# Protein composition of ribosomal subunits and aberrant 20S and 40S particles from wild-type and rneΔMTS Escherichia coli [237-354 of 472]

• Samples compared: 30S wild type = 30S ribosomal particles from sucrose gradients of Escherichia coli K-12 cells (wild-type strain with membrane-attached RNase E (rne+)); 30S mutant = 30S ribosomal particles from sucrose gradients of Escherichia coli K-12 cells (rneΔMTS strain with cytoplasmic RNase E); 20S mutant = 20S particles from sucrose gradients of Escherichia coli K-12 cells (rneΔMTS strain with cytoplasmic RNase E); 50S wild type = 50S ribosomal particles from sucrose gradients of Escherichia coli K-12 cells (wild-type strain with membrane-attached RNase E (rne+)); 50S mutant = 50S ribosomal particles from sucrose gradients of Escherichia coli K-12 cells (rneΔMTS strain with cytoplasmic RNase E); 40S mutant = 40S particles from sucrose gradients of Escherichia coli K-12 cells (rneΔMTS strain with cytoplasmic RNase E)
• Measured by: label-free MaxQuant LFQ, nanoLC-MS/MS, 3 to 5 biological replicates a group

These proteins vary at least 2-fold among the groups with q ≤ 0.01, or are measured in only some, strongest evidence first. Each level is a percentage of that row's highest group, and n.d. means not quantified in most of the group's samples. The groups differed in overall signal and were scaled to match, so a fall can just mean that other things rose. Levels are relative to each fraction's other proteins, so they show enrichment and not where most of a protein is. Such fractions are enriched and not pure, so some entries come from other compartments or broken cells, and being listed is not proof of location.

• yciY Uncharacterized protein YciY; 30S wild type = 19, 30S mutant = 29, 20S mutant = 14, 50S wild type = 47, 50S mutant = 77, 40S mutant = 100
• gpmA 2,3-bisphosphoglycerate-dependent phosphoglycerate mutase; 30S wild type = 66, 30S mutant = 65, 20S mutant = 100, 50S wild type = 36, 50S mutant = 23, 40S mutant = 36
• rlhA 23S rRNA 5-hydroxycytidine C2501 synthase; 30S wild type = 51, 30S mutant = 100, 20S mutant = 12, 50S wild type = 35, 50S mutant = 64, 40S mutant = 34
• pth Peptidyl-tRNA hydrolase; 30S wild type = 77, 30S mutant = 65, 20S mutant = 100, 50S wild type = 38, 50S mutant = 23, 40S mutant = 37
• prfA Peptide chain release factor RF1; 30S wild type = 60, 30S mutant = 66, 20S mutant = 28, 50S wild type = 56, 50S mutant = 90, 40S mutant = 100
• purA Adenylosuccinate synthetase; 30S wild type = 72, 30S mutant = 78, 20S mutant = 100, 50S wild type = 51, 50S mutant = 24, 40S mutant = 47
• pflB Formate acetyltransferase 1; 30S wild type = 71, 30S mutant = 67, 20S mutant = 100, 50S wild type = 37, 50S mutant = 24, 40S mutant = 43
• manZ PTS system mannose-specific EIID component; 30S wild type = 29, 30S mutant = 54, 20S mutant = 26, 50S wild type = 66, 50S mutant = 100, 40S mutant = 67
• aroK Shikimate kinase 1; 30S wild type = 81, 30S mutant = 37, 20S mutant = 100, 50S wild type = 24, 50S mutant = 19, 40S mutant = 50
• bglX Periplasmic beta-glucosidase; 30S wild type = 53, 30S mutant = 66, 20S mutant = 100, 50S wild type = 21, 50S mutant = 36, 40S mutant = 66
• mdh Malate dehydrogenase; 30S wild type = 67, 30S mutant = 66, 20S mutant = 100, 50S wild type = 35, 50S mutant = 31, 40S mutant = 44
• crr PTS system glucose-specific EIIA component; 30S wild type = 74, 30S mutant = 67, 20S mutant = 100, 50S wild type = 34, 50S mutant = 27, 40S mutant = 24
• artP Arginine transport ATP-binding protein ArtP; 30S wild type = 54, 30S mutant = 43, 20S mutant = 28, 50S wild type = 73, 50S mutant = 100, 40S mutant = 71
• rnr Ribonuclease R; 30S wild type = 28, 30S mutant = 65, 20S mutant = 43, 50S wild type = 26, 50S mutant = 54, 40S mutant = 100
• skp Chaperone protein Skp; 30S wild type = 59, 30S mutant = 53, 20S mutant = 100, 50S wild type = 21, 50S mutant = 24, 40S mutant = 30
• guaA GMP synthase [glutamine-hydrolyzing]; 30S wild type = 79, 30S mutant = 81, 20S mutant = 100, 50S wild type = 40, 50S mutant = 26, 40S mutant = 64
• mukE Chromosome partition protein MukE; 30S wild type = 67, 30S mutant = 54, 20S mutant = 100, 50S wild type = 21, 50S mutant = 29, 40S mutant = 30
• pepB Peptidase B; 30S wild type = 63, 30S mutant = 76, 20S mutant = 100, 50S wild type = 26, 50S mutant = 40, 40S mutant = 50
• pqiB Intermembrane transport protein PqiB; 30S wild type = 36, 30S mutant = 30, 20S mutant = 20, 50S wild type = 100, 50S mutant = 87, 40S mutant = 62
• rsxG Ion-translocating oxidoreductase complex subunit G; 30S wild type = 48, 30S mutant = n.d., 20S mutant = 20, 50S wild type = 100, 50S mutant = 67, 40S mutant = 51
• mlaE Intermembrane phospholipid transport system permease protein MlaE; 30S wild type = 32, 30S mutant = 61, 20S mutant = 28, 50S wild type = 78, 50S mutant = 100, 40S mutant = 83
• lptF Lipopolysaccharide export system permease protein LptF; 30S wild type = 38, 30S mutant = 50, 20S mutant = 27, 50S wild type = 97, 50S mutant = 100, 40S mutant = 69
• topB DNA topoisomerase 3; 30S wild type = 15, 30S mutant = 21, 20S mutant = 49, 50S wild type = 100, 50S mutant = 63, 40S mutant = 82
• chiA Probable bifunctional chitinase/lysozyme; 30S wild type = n.d., 30S mutant = n.d., 20S mutant = 16, 50S wild type = n.d., 50S mutant = n.d., 40S mutant = 100
• emtA Endo-type membrane-bound lytic murein transglycosylase A; 30S wild type = 41, 30S mutant = 51, 20S mutant = 26, 50S wild type = 73, 50S mutant = 100, 40S mutant = 83
• fusA Elongation factor G; 30S wild type = 79, 30S mutant = 83, 20S mutant = 100, 50S wild type = 45, 50S mutant = 29, 40S mutant = 54
• nusA Transcription termination/antitermination protein NusA; 30S wild type = 92, 30S mutant = 92, 20S mutant = 100, 50S wild type = 45, 50S mutant = 31, 40S mutant = 51
• cydC Glutathione/L-cysteine transport system ATP-binding/permease protein CydC; 30S wild type = 45, 30S mutant = 50, 20S mutant = 28, 50S wild type = 100, 50S mutant = 95, 40S mutant = 72
• atpF ATP synthase subunit b; 30S wild type = 50, 30S mutant = 37, 20S mutant = 28, 50S wild type = 100, 50S mutant = 85, 40S mutant = 76
• ompC Outer membrane porin C; 30S wild type = 35, 30S mutant = n.d., 20S mutant = 21, 50S wild type = 100, 50S mutant = 79, 40S mutant = 36
• gpmI 2,3-bisphosphoglycerate-independent phosphoglycerate mutase; 30S wild type = 85, 30S mutant = 77, 20S mutant = 100, 50S wild type = 26, 50S mutant = 31, 40S mutant = 39
• trxB Thioredoxin reductase; 30S wild type = 61, 30S mutant = 85, 20S mutant = 100, 50S wild type = 33, 50S mutant = 23, 40S mutant = 42
• cpxR Transcriptional regulatory protein CpxR; 30S wild type = 50, 30S mutant = 100, 20S mutant = 41, 50S wild type = n.d., 50S mutant = 89, 40S mutant = 18
• yeeN Probable transcriptional regulatory protein YeeN; 30S wild type = 30, 30S mutant = 25, 20S mutant = 100, 50S wild type = 29, 50S mutant = 17, 40S mutant = 27
• rfbB dTDP-glucose 4,6-dehydratase 1; 30S wild type = 85, 30S mutant = 69, 20S mutant = 100, 50S wild type = 42, 50S mutant = 26, 40S mutant = 47
• apt Adenine phosphoribosyltransferase; 30S wild type = 60, 30S mutant = 75, 20S mutant = 100, 50S wild type = 32, 50S mutant = 24, 40S mutant = 61
• ahpC Alkyl hydroperoxide reductase C; 30S wild type = 63, 30S mutant = 51, 20S mutant = 100, 50S wild type = 33, 50S mutant = 25, 40S mutant = 36
• mdlB Multidrug resistance-like ATP-binding protein MdlB; 30S wild type = 46, 30S mutant = 85, 20S mutant = 28, 50S wild type = 87, 50S mutant = 86, 40S mutant = 100
• hpt Hypoxanthine phosphoribosyltransferase; 30S wild type = 69, 30S mutant = 24, 20S mutant = 100, 50S wild type = 27, 50S mutant = 24, 40S mutant = 25
• dacC D-alanyl-D-alanine carboxypeptidase DacC; 30S wild type = 47, 30S mutant = 38, 20S mutant = 29, 50S wild type = 100, 50S mutant = 87, 40S mutant = 55
• sodB Superoxide dismutase [Fe]; 30S wild type = 62, 30S mutant = 70, 20S mutant = 100, 50S wild type = 35, 50S mutant = 27, 40S mutant = 53
• bfr Bacterioferritin; 30S wild type = 100, 30S mutant = 39, 20S mutant = 93, 50S wild type = 23, 50S mutant = 18, 40S mutant = 23
• aceB Malate synthase A; 30S wild type = 66, 30S mutant = 72, 20S mutant = 100, 50S wild type = 39, 50S mutant = 31, 40S mutant = 51
• atpC ATP synthase epsilon chain; 30S wild type = 59, 30S mutant = 67, 20S mutant = 23, 50S wild type = 69, 50S mutant = 100, 40S mutant = 61
• metK S-adenosylmethionine synthase; 30S wild type = 60, 30S mutant = 69, 20S mutant = 100, 50S wild type = 42, 50S mutant = 32, 40S mutant = 51
• speB Agmatinase; 30S wild type = 64, 30S mutant = 100, 20S mutant = 96, 50S wild type = 24, 50S mutant = 33, 40S mutant = 63
• tufB/tufA Elongation factor Tu 2; 30S wild type = 76, 30S mutant = 93, 20S mutant = 100, 50S wild type = 40, 50S mutant = 30, 40S mutant = 57
• htpX Protease HtpX; 30S wild type = 21, 30S mutant = 54, 20S mutant = 34, 50S wild type = 50, 50S mutant = 100, 40S mutant = 64
• pyrF Orotidine 5'-phosphate decarboxylase; 30S wild type = 69, 30S mutant = 40, 20S mutant = 100, 50S wild type = 39, 50S mutant = 28, 40S mutant = 34
• dksA RNA polymerase-binding transcription factor DksA; 30S wild type = 80, 30S mutant = 31, 20S mutant = 100, 50S wild type = 21, 50S mutant = 20, 40S mutant = 47
• glnS Glutamine--tRNA ligase; 30S wild type = 70, 30S mutant = 63, 20S mutant = 100, 50S wild type = 26, 50S mutant = 34, 40S mutant = 42
• thrS Threonine--tRNA ligase; 30S wild type = 60, 30S mutant = 82, 20S mutant = 100, 50S wild type = 31, 50S mutant = 35, 40S mutant = 58
• can Carbonic anhydrase 2; 30S wild type = 75, 30S mutant = 83, 20S mutant = 100, 50S wild type = 41, 50S mutant = 31, 40S mutant = 49
• fabG 3-oxoacyl-[acyl-carrier-protein] reductase FabG; 30S wild type = 73, 30S mutant = 81, 20S mutant = 100, 50S wild type = 38, 50S mutant = 28, 40S mutant = 48
• nfsB Oxygen-insensitive NAD(P)H nitroreductase; 30S wild type = 70, 30S mutant = 36, 20S mutant = 100, 50S wild type = 37, 50S mutant = 31, 40S mutant = 37
• yhgF Protein YhgF; 30S wild type = 64, 30S mutant = 67, 20S mutant = 100, 50S wild type = 36, 50S mutant = 28, 40S mutant = 50
• deoC Deoxyribose-phosphate aldolase; 30S wild type = 47, 30S mutant = 59, 20S mutant = 100, 50S wild type = 25, 50S mutant = 19, 40S mutant = 29
• yicC Endoribonuclease YicC; 30S wild type = 64, 30S mutant = 100, 20S mutant = 96, 50S wild type = 28, 50S mutant = 45, 40S mutant = 66
• rfbC dTDP-4-dehydrorhamnose 3,5-epimerase; 30S wild type = 25, 30S mutant = 22, 20S mutant = 37, 50S wild type = 100, 50S mutant = 36, 40S mutant = 19
• galU UTP--glucose-1-phosphate uridylyltransferase; 30S wild type = 60, 30S mutant = 44, 20S mutant = 100, 50S wild type = 48, 50S mutant = 23, 40S mutant = 31
• glmM Phosphoglucosamine mutase; 30S wild type = 48, 30S mutant = 66, 20S mutant = 100, 50S wild type = 40, 50S mutant = 32, 40S mutant = 54
• pgl 6-phosphogluconolactonase; 30S wild type = 73, 30S mutant = 56, 20S mutant = 100, 50S wild type = 37, 50S mutant = 29, 40S mutant = 55
• acnB Aconitate hydratase B; 30S wild type = 67, 30S mutant = 65, 20S mutant = 100, 50S wild type = 38, 50S mutant = 30, 40S mutant = 55
• metN Methionine import ATP-binding protein MetN; 30S wild type = 60, 30S mutant = 66, 20S mutant = 33, 50S wild type = 91, 50S mutant = 100, 40S mutant = 85
• purL Phosphoribosylformylglycinamidine synthase; 30S wild type = 100, 30S mutant = 67, 20S mutant = 86, 50S wild type = 38, 50S mutant = 29, 40S mutant = 49
• hslO 33 kDa chaperonin; 30S wild type = 100, 30S mutant = 53, 20S mutant = 99, 50S wild type = 40, 50S mutant = 33, 40S mutant = 56
• lysU Lysine--tRNA ligase, heat inducible; 30S wild type = 60, 30S mutant = 62, 20S mutant = 100, 50S wild type = 31, 50S mutant = 27, 40S mutant = 58
• talB Transaldolase B; 30S wild type = 76, 30S mutant = 70, 20S mutant = 100, 50S wild type = 37, 50S mutant = 32, 40S mutant = 48
• glmU Bifunctional protein GlmU; 30S wild type = 72, 30S mutant = 74, 20S mutant = 100, 50S wild type = 38, 50S mutant = 30, 40S mutant = 51
• lptG Lipopolysaccharide export system permease protein LptG; 30S wild type = 28, 30S mutant = 43, 20S mutant = 34, 50S wild type = 100, 50S mutant = 83, 40S mutant = 62
• nrdA Ribonucleoside-diphosphate reductase 1 subunit alpha; 30S wild type = 70, 30S mutant = 67, 20S mutant = 100, 50S wild type = 56, 50S mutant = 31, 40S mutant = 56
• lptC Lipopolysaccharide export system protein LptC; 30S wild type = 44, 30S mutant = 56, 20S mutant = 30, 50S wild type = 99, 50S mutant = 100, 40S mutant = 80
• ndk Nucleoside diphosphate kinase; 30S wild type = 93, 30S mutant = 36, 20S mutant = 100, 50S wild type = 47, 50S mutant = 27, 40S mutant = 41
• yncE Uncharacterized protein YncE; 30S wild type = 38, 30S mutant = 39, 20S mutant = 100, 50S wild type = 20, 50S mutant = 29, 40S mutant = 26
• hisS Histidine--tRNA ligase; 30S wild type = 62, 30S mutant = 100, 20S mutant = 100, 50S wild type = 32, 50S mutant = 31, 40S mutant = 52
• pyrG CTP synthase; 30S wild type = 94, 30S mutant = 81, 20S mutant = 100, 50S wild type = 61, 50S mutant = 32, 40S mutant = 59
• tolQ Tol-Pal system protein TolQ; 30S wild type = 27, 30S mutant = 41, 20S mutant = 29, 50S wild type = 79, 50S mutant = 100, 40S mutant = 77
• hemY Protein HemY; 30S wild type = 50, 30S mutant = 37, 20S mutant = 27, 50S wild type = 100, 50S mutant = 99, 40S mutant = 81
• topA DNA topoisomerase 1; 30S wild type = 82, 30S mutant = 67, 20S mutant = 100, 50S wild type = 41, 50S mutant = 35, 40S mutant = 51
• yhiI Uncharacterized protein YhiI; 30S wild type = 32, 30S mutant = 51, 20S mutant = 30, 50S wild type = 60, 50S mutant = 100, 40S mutant = 84
• aldA Lactaldehyde dehydrogenase; 30S wild type = 54, 30S mutant = 100, 20S mutant = 84, 50S wild type = 27, 50S mutant = 29, 40S mutant = 59
• pckA Phosphoenolpyruvate carboxykinase (ATP); 30S wild type = 60, 30S mutant = 70, 20S mutant = 100, 50S wild type = 29, 50S mutant = 47, 40S mutant = 57
• pdxJ Pyridoxine 5'-phosphate synthase; 30S wild type = 61, 30S mutant = 59, 20S mutant = 100, 50S wild type = 27, 50S mutant = 36, 40S mutant = 35
• fabD Malonyl CoA-acyl carrier protein transacylase; 30S wild type = 99, 30S mutant = 87, 20S mutant = 100, 50S wild type = 50, 50S mutant = 30, 40S mutant = 59
• ispH 4-hydroxy-3-methylbut-2-enyl diphosphate reductase; 30S wild type = 100, 30S mutant = 69, 20S mutant = 84, 50S wild type = 22, 50S mutant = n.d., 40S mutant = 81
• ptsI Phosphoenolpyruvate-protein phosphotransferase; 30S wild type = 86, 30S mutant = 91, 20S mutant = 100, 50S wild type = 37, 50S mutant = 35, 40S mutant = 65
• dapD 2,3,4,5-tetrahydropyridine-2,6-dicarboxylate N-succinyltransferase; 30S wild type = 64, 30S mutant = 74, 20S mutant = 100, 50S wild type = 39, 50S mutant = 30, 40S mutant = 40
• pepD Cytosol non-specific dipeptidase; 30S wild type = 81, 30S mutant = 85, 20S mutant = 100, 50S wild type = 48, 50S mutant = 28, 40S mutant = 42
• bolA DNA-binding transcriptional regulator BolA; 30S wild type = 95, 30S mutant = 23, 20S mutant = 100, 50S wild type = 32, 50S mutant = 31, 40S mutant = 31
• secD Protein translocase subunit SecD; 30S wild type = 52, 30S mutant = 46, 20S mutant = 29, 50S wild type = 100, 50S mutant = 69, 40S mutant = 62
• rsuA Ribosomal small subunit pseudouridine synthase A; 30S wild type = 40, 30S mutant = 45, 20S mutant = 100, 50S wild type = n.d., 50S mutant = 30, 40S mutant = 29
• wzzB Chain length determinant protein; 30S wild type = 54, 30S mutant = 43, 20S mutant = 27, 50S wild type = 100, 50S mutant = 95, 40S mutant = 66
• nfuA Fe/S biogenesis protein NfuA; 30S wild type = 96, 30S mutant = 43, 20S mutant = 100, 50S wild type = 40, 50S mutant = 30, 40S mutant = 37
• corA Magnesium transport protein CorA; 30S wild type = 68, 30S mutant = 46, 20S mutant = 23, 50S wild type = 100, 50S mutant = 60, 40S mutant = 60
• dps DNA protection during starvation protein; 30S wild type = 67, 30S mutant = 85, 20S mutant = 100, 50S wild type = 32, 50S mutant = 31, 40S mutant = 65
• prmB Ribosomal protein uL3 glutamine methyltransferase; 30S wild type = 46, 30S mutant = 35, 20S mutant = 100, 50S wild type = 39, 50S mutant = 43, 40S mutant = 27
• folX Dihydroneopterin triphosphate 2'-epimerase; 30S wild type = 69, 30S mutant = 61, 20S mutant = 100, 50S wild type = 22, 50S mutant = 23, 40S mutant = 65
• deoD Purine nucleoside phosphorylase DeoD-type; 30S wild type = 76, 30S mutant = 69, 20S mutant = 100, 50S wild type = 39, 50S mutant = 30, 40S mutant = 49
• gabD Succinate-semialdehyde dehydrogenase [NADP(+)] GabD; 30S wild type = 58, 30S mutant = 90, 20S mutant = 100, 50S wild type = 24, 50S mutant = 39, 40S mutant = 55
• lysS Lysine--tRNA ligase; 30S wild type = 69, 30S mutant = 100, 20S mutant = 97, 50S wild type = 32, 50S mutant = 33, 40S mutant = 50
• yajG Uncharacterized lipoprotein YajG; 30S wild type = 43, 30S mutant = 46, 20S mutant = 30, 50S wild type = 86, 50S mutant = 100, 40S mutant = 79
• serS Serine--tRNA ligase; 30S wild type = 60, 30S mutant = 79, 20S mutant = 100, 50S wild type = 29, 50S mutant = 28, 40S mutant = 50
• pgk Phosphoglycerate kinase; 30S wild type = 78, 30S mutant = 100, 20S mutant = 99, 50S wild type = 45, 50S mutant = 33, 40S mutant = 60
• rfbD dTDP-4-dehydrorhamnose reductase; 30S wild type = 68, 30S mutant = 71, 20S mutant = 100, 50S wild type = 45, 50S mutant = 31, 40S mutant = 70
• rph Ribonuclease PH; 30S wild type = 50, 30S mutant = 62, 20S mutant = 100, 50S wild type = 25, 50S mutant = 36, 40S mutant = 54
• pepP Xaa-Pro aminopeptidase; 30S wild type = 66, 30S mutant = 95, 20S mutant = 100, 50S wild type = 26, 50S mutant = 43, 40S mutant = 72
• rsmA Ribosomal RNA small subunit methyltransferase A; 30S wild type = 67, 30S mutant = 77, 20S mutant = 100, 50S wild type = 27, 50S mutant = 35, 40S mutant = 48
• queD 6-carboxy-5,6,7,8-tetrahydropterin synthase; 30S wild type = 57, 30S mutant = 45, 20S mutant = 100, 50S wild type = 32, 50S mutant = 33, 40S mutant = 42
• talA Transaldolase A; 30S wild type = 95, 30S mutant = 67, 20S mutant = 100, 50S wild type = 63, 50S mutant = 31, 40S mutant = 42
• pykA Pyruvate kinase II; 30S wild type = 69, 30S mutant = 78, 20S mutant = 100, 50S wild type = 38, 50S mutant = 32, 40S mutant = 46
• slyD FKBP-type peptidyl-prolyl cis-trans isomerase SlyD; 30S wild type = 100, 30S mutant = 92, 20S mutant = 91, 50S wild type = 33, 50S mutant = 28, 40S mutant = 37
• osmC Peroxiredoxin OsmC; 30S wild type = 100, 30S mutant = 27, 20S mutant = 85, 50S wild type = 42, 50S mutant = 26, 40S mutant = 33
• nfsA Oxygen-insensitive NADPH nitroreductase; 30S wild type = 73, 30S mutant = 74, 20S mutant = 100, 50S wild type = 43, 50S mutant = 30, 40S mutant = 39
• deoB Phosphopentomutase; 30S wild type = 100, 30S mutant = 49, 20S mutant = 97, 50S wild type = 40, 50S mutant = 32, 40S mutant = 58
• upp Uracil phosphoribosyltransferase; 30S wild type = 92, 30S mutant = 79, 20S mutant = 100, 50S wild type = 40, 50S mutant = 34, 40S mutant = 46
• dsbB Disulfide bond formation protein B; 30S wild type = 28, 30S mutant = 54, 20S mutant = 29, 50S wild type = 72, 50S mutant = 100, 40S mutant = 65
• tyrS Tyrosine--tRNA ligase; 30S wild type = 71, 30S mutant = 92, 20S mutant = 100, 50S wild type = 34, 50S mutant = 41, 40S mutant = 61
• ybaY Uncharacterized lipoprotein YbaY; 30S wild type = 51, 30S mutant = 39, 20S mutant = 23, 50S wild type = 100, 50S mutant = 81, 40S mutant = 50